Folate metabolites in mouse erythroleukemia (MEL) cells over eight days of reduced folic acid

Mouse erythroleukemia (MEL) cells, a model of erythroid progenitors, were moved from medium with 2,000 nM folic acid to medium with 100 nM folic acid for 1 to 8 days. The cultures were staggered so that all were harvested on the same day, and the day 0 cells stayed in 2,000 nM folic acid throughout. Folates carry one-carbon units for purine and thymidylate synthesis, and erythroid cells are especially sensitive to their shortage, as seen in megaloblastic anemia. Before measurement, the polyglutamate tails of cellular folates were removed enzymatically, so each folate form is measured as its monoglutamate.

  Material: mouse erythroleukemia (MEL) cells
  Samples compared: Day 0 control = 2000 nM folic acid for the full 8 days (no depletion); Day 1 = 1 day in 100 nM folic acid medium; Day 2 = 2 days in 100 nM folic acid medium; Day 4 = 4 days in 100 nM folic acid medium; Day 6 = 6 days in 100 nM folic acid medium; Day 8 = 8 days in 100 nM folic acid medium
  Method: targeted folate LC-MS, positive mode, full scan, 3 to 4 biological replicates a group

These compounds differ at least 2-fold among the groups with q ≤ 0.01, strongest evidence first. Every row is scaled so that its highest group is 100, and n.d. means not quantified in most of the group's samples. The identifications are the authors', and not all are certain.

  5-Methyltetrahydrofolate; Day 0 control = 100, Day 1 = 22, Day 2 = 6, Day 4 = 3, Day 6 = 2, Day 8 = 2
  5,10-Methylenetetrahydrofolic acid; Day 0 control = 100, Day 1 = 19, Day 2 = 7, Day 4 = 9, Day 6 = 8, Day 8 = 5
  Tetrahydrofolic acid; Day 0 control = 100, Day 1 = 27, Day 2 = 5, Day 4 = 3, Day 6 = 2, Day 8 = 2
  10-Formyltetrahydrofolic acid; Day 0 control = 100, Day 1 = 22, Day 2 = 14, Day 4 = 6, Day 6 = 5, Day 8 = 3
  5-Formyltetrahydrofolic acid; Day 0 control = 100, Day 1 = 22, Day 2 = 14, Day 4 = 6, Day 6 = 4, Day 8 = 3
  Folic acid; Day 0 control = 100, Day 1 = 19, Day 2 = 8, Day 4 = 7, Day 6 = 9, Day 8 = 5

All six folate forms are highest in the cells kept at 2,000 nM and fall to about a fifth of that level after one day at 100 nM, reaching a few percent by day 8. Tetrahydrofolate and 5-methyltetrahydrofolate fall most steeply, while 5,10-methylenetetrahydrofolate and folic acid level off at somewhat higher relative amounts from day 4 onward. Part of the folic acid signal may come from medium taken up but not yet reduced, since cells were washed only briefly.